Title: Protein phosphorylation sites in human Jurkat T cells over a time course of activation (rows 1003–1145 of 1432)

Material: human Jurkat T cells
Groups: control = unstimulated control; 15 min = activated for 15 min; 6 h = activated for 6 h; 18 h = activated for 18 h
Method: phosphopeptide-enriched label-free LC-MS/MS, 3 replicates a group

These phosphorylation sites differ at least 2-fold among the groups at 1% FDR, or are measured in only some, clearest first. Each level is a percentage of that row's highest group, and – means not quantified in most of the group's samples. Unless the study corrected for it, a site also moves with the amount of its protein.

CDK18 S132 (Cyclin-dependent kinase 18) [Q07002]	control = 88, 15 min = 64, 6 h = 39, 18 h = 100
CCDC137 S19 (Coiled-coil domain-containing protein 137) [Q6PK04]	control = 49, 15 min = 39, 6 h = 100, 18 h = 41
TTC14 S629 (Tetratricopeptide repeat protein 14) [Q96N46]	control = –, 15 min = 100, 6 h = 86, 18 h = 41
ARHGAP9 S144 (Rho GTPase-activating protein 9) [Q9BRR9]	control = –, 15 min = –, 6 h = 44, 18 h = 100
ZC3H18 S842 (Zinc finger CCCH domain-containing protein 18) [Q86VM9]	control = 99, 15 min = 100, 6 h = 36, 18 h = 88
CAMKK2 S100 (Calcium/calmodulin-dependent protein kinase kinase 2) [Q96RR4]	control = 45, 15 min = 73, 6 h = 48, 18 h = 100
NELFE S251 (Negative elongation factor E) [P18615]	control = 100, 15 min = 84, 6 h = 47, 18 h = 37
ZFR S1054 (Zinc finger RNA-binding protein) [Q96KR1]	control = 47, 15 min = 100, 6 h = 76, 18 h = 57
SRRM2 T2329 (Serine/arginine repetitive matrix protein 2) [Q9UQ35]	control = 100, 15 min = 64, 6 h = 43, 18 h = 89
PPIG S716 and/or S717 (Peptidyl-prolyl cis-trans isomerase G) [Q13427]	control = 47, 15 min = 48, 6 h = 100, 18 h = 65
SCAMP3 S32 (Secretory carrier-associated membrane protein 3) [O14828]	control = –, 15 min = –, 6 h = 35, 18 h = 100
PLEKHA2 S184 (Pleckstrin homology domain-containing family A member 2) [Q9HB19]	control = 91, 15 min = 70, 6 h = 47, 18 h = 100
ZC3H4 S1269 (Zinc finger CCCH domain-containing protein 4) [Q9UPT8]	control = 38, 15 min = 40, 6 h = 100, 18 h = –
MAST3 S747 (Microtubule-associated serine/threonine-protein kinase 3) [O60307]	control = 53, 15 min = –, 6 h = 37, 18 h = 100
PALM2AKAP2 S624 (PALM2-AKAP2 fusion protein) [Q9Y2D5]	control = 43, 15 min = 65, 6 h = 100, 18 h = 83
TPD52 S176 (Tumor protein D52) [P55327]	control = 47, 15 min = 66, 6 h = 81, 18 h = 100
SMARCA5 T113 (SWI/SNF-related matrix-associated actin-dependent regulator of chromatin subfamily A member 5) [O60264]	control = 59, 15 min = 100, 6 h = 96, 18 h = 46
PPM1H S124 (Protein phosphatase 1H) [Q9ULR3]	control = 87, 15 min = 74, 6 h = 47, 18 h = 100
SFMBT1 S765 and/or S767 and/or S775 (Scm-like with four MBT domains protein 1) [Q9UHJ3]	control = 44, 15 min = 88, 6 h = 100, 18 h = 61
SLC16A1 S483 (Monocarboxylate transporter 1) [P53985]	control = 39, 15 min = 51, 6 h = 100, 18 h = 53
MPRIP S993 (Myosin phosphatase Rho-interacting protein) [Q6WCQ1]	control = 100, 15 min = 48, 6 h = 46, 18 h = 41
FNTA S373 (Protein farnesyltransferase/geranylgeranyltransferase type-1 subunit alpha) [P49354]	control = 79, 15 min = 48, 6 h = 82, 18 h = 100
RSRC2 T16 (Arginine/serine-rich coiled-coil protein 2) [Q7L4I2]	control = 98, 15 min = 100, 6 h = 39, 18 h = –
RCSD1 S83 (CapZ-interacting protein) [Q6JBY9]	control = 35, 15 min = 100, 6 h = 68, 18 h = 82
MARCKSL1 T85 (MARCKS-related protein) [P49006]	control = 49, 15 min = 35, 6 h = 48, 18 h = 100
MTMR12 S716 (Myotubularin-related protein 12) [Q9C0I1]	control = 99, 15 min = 100, 6 h = 47, 18 h = 38
MDM2 S166 (E3 ubiquitin-protein ligase Mdm2) [Q00987]	control = 49, 15 min = 70, 6 h = 86, 18 h = 100
NAP1L1 S10 (Nucleosome assembly protein 1-like 1) [P55209]	control = 89, 15 min = 100, 6 h = 35, 18 h = 85
NCOA5 S381 (Nuclear receptor coactivator 5) [Q9HCD5]	control = 84, 15 min = 100, 6 h = 46, 18 h = 58
ACIN1 S400 (Apoptotic chromatin condensation inducer in the nucleus) [Q9UKV3]	control = 42, 15 min = 100, 6 h = –, 18 h = –
FOXK1 S223 (Forkhead box protein K1) [P85037]	control = 100, 15 min = 82, 6 h = 44, 18 h = 57
RNF25 S450 (E3 ubiquitin-protein ligase RNF25) [Q96BH1]	control = 54, 15 min = 72, 6 h = 41, 18 h = 100
CLSPN S1289 (Claspin) [Q9HAW4]	control = 100, 15 min = 69, 6 h = 43, 18 h = 97
PGRMC1 S57 (Membrane-associated progesterone receptor component 1) [O00264]	control = 96, 15 min = 100, 6 h = 49, 18 h = 87
TMCC1 S382 (Transmembrane and coiled-coil domains protein 1) [O94876]	control = 100, 15 min = 78, 6 h = 42, 18 h = 97
TNKS1BP1 S672 (182 kDa tankyrase-1-binding protein) [Q9C0C2]	control = 100, 15 min = 63, 6 h = –, 18 h = 42
THOC5 S312 (THO complex subunit 5) [Q13769]	control = 49, 15 min = 61, 6 h = 100, 18 h = 53
NUP153 S687 (Nuclear pore complex protein Nup153) [P49790]	control = 45, 15 min = 48, 6 h = 100, 18 h = 44
RGPD1 S1255 (RANBP2-like and GRIP domain-containing protein 1) [P0DJD0]	control = 40, 15 min = –, 6 h = 100, 18 h = 71
NOP56 S519 (Nucleolar protein 56) [O00567]	control = –, 15 min = 100, 6 h = 42, 18 h = 50
SLC4A4 T254 and/or S257 (Electrogenic sodium bicarbonate cotransporter 1) [Q9Y6R1]	control = –, 15 min = 100, 6 h = 96, 18 h = 41
VIRMA T184 (Protein virilizer homolog) [Q69YN4]	control = 52, 15 min = 100, 6 h = 36, 18 h = 93
SETD2 S614 (Histone-lysine N-methyltransferase SETD2) [Q9BYW2]	control = 100, 15 min = 37, 6 h = 81, 18 h = 46
CDCA7L S21 (Cell division cycle-associated 7-like protein) [Q96GN5]	control = 86, 15 min = 100, 6 h = 47, 18 h = 50
LEMD2 S5 (LEM domain-containing protein 2) [Q8NC56]	control = 100, 15 min = 72, 6 h = 40, 18 h = 54
SRSF11 S414 (Serine/arginine-rich splicing factor 11) [Q05519]	control = 100, 15 min = 69, 6 h = 36, 18 h = 44
ARF1 S147 (ADP-ribosylation factor 1) [P84077]	control = 46, 15 min = 41, 6 h = –, 18 h = 100
PCM1 S372 (Pericentriolar material 1 protein) [Q15154]	control = 55, 15 min = 45, 6 h = 64, 18 h = 100
TCOF1 S906 (Treacle protein) [Q13428]	control = 100, 15 min = 59, 6 h = 75, 18 h = 43
NKTR S379 (NK-tumor recognition protein) [P30414]	control = 47, 15 min = 38, 6 h = 100, 18 h = 38
CDK12 T893 (Cyclin-dependent kinase 12) [Q9NYV4]	control = 100, 15 min = 68, 6 h = 36, 18 h = 76
PHF2 S474 (Lysine-specific demethylase PHF2) [O75151]	control = 28, 15 min = 27, 6 h = 100, 18 h = –
TFPT S180 (TCF3 fusion partner) [P0C1Z6]	control = 38, 15 min = 44, 6 h = 100, 18 h = 47
SSB S366 (Lupus La protein) [P05455]	control = 91, 15 min = 84, 6 h = 42, 18 h = 100
RICTOR S1388 (Rapamycin-insensitive companion of mTOR) [Q6R327]	control = 100, 15 min = 71, 6 h = 90, 18 h = 47
ARK2N S67 (Protein ARK2N) [Q96B23]	control = 42, 15 min = 91, 6 h = 100, 18 h = 41
GRSF1 S335 (G-rich sequence factor 1) [Q12849]	control = 74, 15 min = 48, 6 h = 100, 18 h = 36
TMPO S306 (Lamina-associated polypeptide 2, isoforms beta/gamma) [P42167]	control = 68, 15 min = 40, 6 h = 75, 18 h = 100
CBFA2T2 S412 (Protein CBFA2T2) [O43439]	control = 39, 15 min = 51, 6 h = 68, 18 h = 100
SRSF3 S138 and/or S140 (Serine/arginine-rich splicing factor 3) [P84103]	control = 39, 15 min = 60, 6 h = 100, 18 h = 59
DOCK2 T1786 (Dedicator of cytokinesis protein 2) [Q92608]	control = –, 15 min = 100, 6 h = 40, 18 h = 99
ANKLE2 S268 (Ankyrin repeat and LEM domain-containing protein 2) [Q86XL3]	control = 40, 15 min = 59, 6 h = 56, 18 h = 100
EEPD1 S554 (Endonuclease/exonuclease/phosphatase family domain-containing protein 1) [Q7L9B9]	control = 96, 15 min = 77, 6 h = 100, 18 h = 37
CENPU S108 (Centromere protein U) [Q71F23]	control = 40, 15 min = 64, 6 h = 100, 18 h = 37
RPS14 S139 (Small ribosomal subunit protein uS11) [P62263]	control = 57, 15 min = 47, 6 h = 100, 18 h = 46
MCM4 T19 (DNA replication licensing factor MCM4) [P33991]	control = 100, 15 min = –, 6 h = –, 18 h = 42
ZNF579 S194 (Zinc finger protein 579) [Q8NAF0]	control = 85, 15 min = 100, 6 h = 37, 18 h = –
SNX2 S119 (Sorting nexin-2) [O60749]	control = 40, 15 min = –, 6 h = 100, 18 h = –
LCP2 S207 (Lymphocyte cytosolic protein 2) [Q13094]	control = 57, 15 min = 42, 6 h = 54, 18 h = 100
MAP1A S667 (Microtubule-associated protein 1A) [P78559]	control = –, 15 min = 100, 6 h = 47, 18 h = 89
ZC3H13 S238 (Zinc finger CCCH domain-containing protein 13) [Q5T200]	control = –, 15 min = 100, 6 h = 72, 18 h = 42
NUP35 T273 (Nucleoporin NUP35) [Q8NFH5]	control = 41, 15 min = 60, 6 h = 100, 18 h = 63
ZNF800 S647 (Zinc finger protein 800) [Q2TB10]	control = –, 15 min = 53, 6 h = 100, 18 h = 40
RICTOR S1385 (Rapamycin-insensitive companion of mTOR) [Q6R327]	control = 100, 15 min = 71, 6 h = 85, 18 h = 47
PTDSS1 S442 (Phosphatidylserine synthase 1) [P48651]	control = 100, 15 min = 73, 6 h = 42, 18 h = 96
CLCN7 S9 (H(+)/Cl(-) exchange transporter 7) [P51798]	control = 100, 15 min = 100, 6 h = 77, 18 h = 46
ING5 T152 (Inhibitor of growth protein 5) [Q8WYH8]	control = 56, 15 min = 71, 6 h = 100, 18 h = 45
CPSF7 S429 (Cleavage and polyadenylation specificity factor subunit 7) [Q8N684]	control = –, 15 min = 100, 6 h = –, 18 h = 42
RFX7 T448 and/or S455 (DNA-binding protein RFX7) [Q2KHR2]	control = 100, 15 min = 76, 6 h = 54, 18 h = 46
EPB41L2 S718 (Band 4.1-like protein 2) [O43491]	control = 40, 15 min = –, 6 h = 85, 18 h = 100
RNF113A S253 (E3 ubiquitin-protein ligase RNF113A) [O15541]	control = 59, 15 min = 77, 6 h = 48, 18 h = 100
CIC S1405 (Protein capicua homolog) [Q96RK0]	control = 45, 15 min = 100, 6 h = 76, 18 h = 80
CHTF18 S64 (Chromosome transmission fidelity protein 18 homolog) [Q8WVB6]	control = 92, 15 min = 96, 6 h = 100, 18 h = 37
CHD4 S1570 (Chromodomain-helicase-DNA-binding protein 4) [Q14839]	control = 56, 15 min = 58, 6 h = 45, 18 h = 100
TACC3 S434 (Transforming acidic coiled-coil-containing protein 3) [Q9Y6A5]	control = 41, 15 min = 43, 6 h = 100, 18 h = 62
SRSF11 S434 (Serine/arginine-rich splicing factor 11) [Q05519]	control = 99, 15 min = 100, 6 h = 48, 18 h = 96
USP39 S97 (Ubiquitin carboxyl-terminal hydrolase 39) [Q53GS9]	control = 100, 15 min = –, 6 h = 40, 18 h = –
FOS S371 (Protein c-Fos) [P01100]	control = –, 15 min = –, 6 h = 100, 18 h = 36
FOXK1 S441 (Forkhead box protein K1) [P85037]	control = 100, 15 min = 54, 6 h = 45, 18 h = 47
HP1BP3 S6 (Heterochromatin protein 1-binding protein 3) [Q5SSJ5]	control = 38, 15 min = –, 6 h = 100, 18 h = –
LAT S101 (Linker for activation of T-cells family member 1) [O43561]	control = 54, 15 min = 45, 6 h = 100, 18 h = 98
ACIN1 S478 (Apoptotic chromatin condensation inducer in the nucleus) [Q9UKV3]	control = 100, 15 min = 84, 6 h = 46, 18 h = 99
PRPF38B S491 (Pre-mRNA-splicing factor 38B) [Q5VTL8]	control = 100, 15 min = 70, 6 h = 76, 18 h = 39
RAMAC S36 (RNA guanine-N7 methyltransferase activating subunit) [Q9BTL3]	control = 47, 15 min = 45, 6 h = 77, 18 h = 100
DMAP1 S454 (DNA methyltransferase 1-associated protein 1) [Q9NPF5]	control = 46, 15 min = 100, 6 h = 37, 18 h = 76
EIF3A S1028 (Eukaryotic translation initiation factor 3 subunit A) [Q14152]	control = 58, 15 min = 40, 6 h = 100, 18 h = 52
HTATSF1 S529 (17S U2 SnRNP complex component HTATSF1) [O43719]	control = 51, 15 min = 52, 6 h = 44, 18 h = 100
HERC1 S1491 (Probable E3 ubiquitin-protein ligase HERC1) [Q15751]	control = 100, 15 min = 65, 6 h = 58, 18 h = 39
GIT1 S596 (ARF GTPase-activating protein GIT1) [Q9Y2X7]	control = 48, 15 min = 100, 6 h = 92, 18 h = 69
TOX4 S178 (TOX high mobility group box family member 4) [O94842]	control = 48, 15 min = 55, 6 h = 100, 18 h = 60
OSTF1 S213 (Osteoclast-stimulating factor 1) [Q92882]	control = 100, 15 min = 48, 6 h = 66, 18 h = 60
TOP2B S1424 (DNA topoisomerase 2-beta) [Q02880]	control = 43, 15 min = 73, 6 h = 100, 18 h = 65
KIF18B S404 (Kinesin-like protein KIF18B) [Q86Y91]	control = 48, 15 min = 100, 6 h = 96, 18 h = 80
NUP214 S678 (Nuclear pore complex protein Nup214) [P35658]	control = 48, 15 min = 60, 6 h = 100, 18 h = 56
BCKDHA S347 (2-oxoisovalerate dehydrogenase subunit alpha, mitochondrial) [P12694]	control = 100, 15 min = 78, 6 h = 48, 18 h = 57
SURF2 T195 (Surfeit locus protein 2) [Q15527]	control = 100, 15 min = 72, 6 h = 47, 18 h = 72
PPP1R13L S324 (RelA-associated inhibitor) [Q8WUF5]	control = 100, 15 min = –, 6 h = 40, 18 h = 52
SIPA1L1 S208 (Signal-induced proliferation-associated 1-like protein 1) [O43166]	control = 84, 15 min = 62, 6 h = 42, 18 h = 100
GAS2L1 S316 (GAS2-like protein 1) [Q99501]	control = –, 15 min = –, 6 h = 38, 18 h = 100
GIGYF2 S26 (GRB10-interacting GYF protein 2) [Q6Y7W6]	control = 48, 15 min = 77, 6 h = 82, 18 h = 100
CLK3 S76 and/or S78 (Dual specificity protein kinase CLK3) [P49761]	control = 100, 15 min = 83, 6 h = 45, 18 h = 71
CCDC86 S80 (Coiled-coil domain-containing protein 86) [Q9H6F5]	control = 44, 15 min = 64, 6 h = 100, 18 h = 70
SMARCA2 S1572 (SWI/SNF-related matrix-associated actin-dependent regulator of chromatin subfamily A member 2) [P51531]	control = 85, 15 min = 70, 6 h = 39, 18 h = 100
LIN9 S65 (Protein lin-9 homolog) [Q5TKA1]	control = –, 15 min = 100, 6 h = 76, 18 h = 48
SGO1 S461 (Shugoshin 1) [Q5FBB7]	control = 47, 15 min = 53, 6 h = 100, 18 h = 54
SYNRG S1075 (Synergin gamma) [Q9UMZ2]	control = 91, 15 min = 72, 6 h = 44, 18 h = 100
MTMR3 S647 (Phosphatidylinositol-3,5-bisphosphate 3-phosphatase MTMR3) [Q13615]	control = 71, 15 min = 61, 6 h = 46, 18 h = 100
MDC1 T331 (Mediator of DNA damage checkpoint protein 1) [Q14676]	control = 80, 15 min = 100, 6 h = 41, 18 h = 92
ZRANB2 S153 (Zinc finger Ran-binding domain-containing protein 2) [O95218]	control = 88, 15 min = 78, 6 h = 49, 18 h = 100
FGD3 S128 (FYVE, RhoGEF and PH domain-containing protein 3) [Q5JSP0]	control = 100, 15 min = 73, 6 h = 46, 18 h = 65
BOD1L1 S2779 and/or S2780 (Biorientation of chromosomes in cell division protein 1-like 1) [Q8NFC6]	control = 69, 15 min = 72, 6 h = 100, 18 h = 48
PHRF1 S1371 (PHD and RING finger domain-containing protein 1) [Q9P1Y6]	control = 44, 15 min = 95, 6 h = 100, 18 h = 49
DMRT2 T174 (Doublesex- and mab-3-related transcription factor 2) [Q9Y5R5]	control = 43, 15 min = 42, 6 h = –, 18 h = 100
PCM1 S1958 (Pericentriolar material 1 protein) [Q15154]	control = 87, 15 min = 73, 6 h = 48, 18 h = 100
LUC7L2 S384 (Putative RNA-binding protein Luc7-like 2) [Q9Y383]	control = 67, 15 min = 100, 6 h = 43, 18 h = 64
SRRM2 T792 (Serine/arginine repetitive matrix protein 2) [Q9UQ35]	control = 100, 15 min = 85, 6 h = 45, 18 h = 83
KAT7 S57 (Histone acetyltransferase KAT7) [O95251]	control = 94, 15 min = 46, 6 h = 100, 18 h = 84
JADE3 S566 (Protein Jade-3) [Q92613]	control = 75, 15 min = 76, 6 h = 100, 18 h = 43
KHDRBS1 T33 (KH domain-containing, RNA-binding, signal transduction-associated protein 1) [Q07666]	control = 66, 15 min = 100, 6 h = –, 18 h = 41
CDK13 T1246 (Cyclin-dependent kinase 13) [Q14004]	control = 65, 15 min = 58, 6 h = 44, 18 h = 100
VIM S430 (Vimentin) [P08670]	control = 67, 15 min = –, 6 h = 43, 18 h = 100
SPN S368 (Leukosialin) [P16150]	control = 41, 15 min = 69, 6 h = 53, 18 h = 100
HELLS S503 (Lymphoid-specific helicase) [Q9NRZ9]	control = 90, 15 min = 66, 6 h = 49, 18 h = 100
ARHGAP15 S64 (Rho GTPase-activating protein 15) [Q53QZ3]	control = 100, 15 min = 56, 6 h = 39, 18 h = 60
DDX24 T302 (ATP-dependent RNA helicase DDX24) [Q9GZR7]	control = 40, 15 min = 55, 6 h = –, 18 h = 100
CRTC3 S62 (CREB-regulated transcription coactivator 3) [Q6UUV7]	control = 100, 15 min = 61, 6 h = 47, 18 h = 46
FGD3 S547 (FYVE, RhoGEF and PH domain-containing protein 3) [Q5JSP0]	control = 48, 15 min = 100, 6 h = 91, 18 h = 100
ALKBH5 S361 (RNA demethylase ALKBH5) [Q6P6C2]	control = 100, 15 min = 76, 6 h = 48, 18 h = 72
NPM1 S254 (Nucleophosmin) [P06748]	control = 46, 15 min = 74, 6 h = 100, 18 h = 90
CNR2 S358 (Cannabinoid receptor 2) [P34972]	control = 100, 15 min = 95, 6 h = 63, 18 h = 47
MYBL2 S241 (Myb-related protein B) [P10244]	control = 100, 15 min = 65, 6 h = 39, 18 h = 47
ERCC6L2 S560 (DNA excision repair protein ERCC-6-like 2) [Q5T890]	control = 100, 15 min = 61, 6 h = 46, 18 h = –
PRKCD S645 (Protein kinase C delta type) [Q05655]	control = 100, 15 min = 88, 6 h = 47, 18 h = 88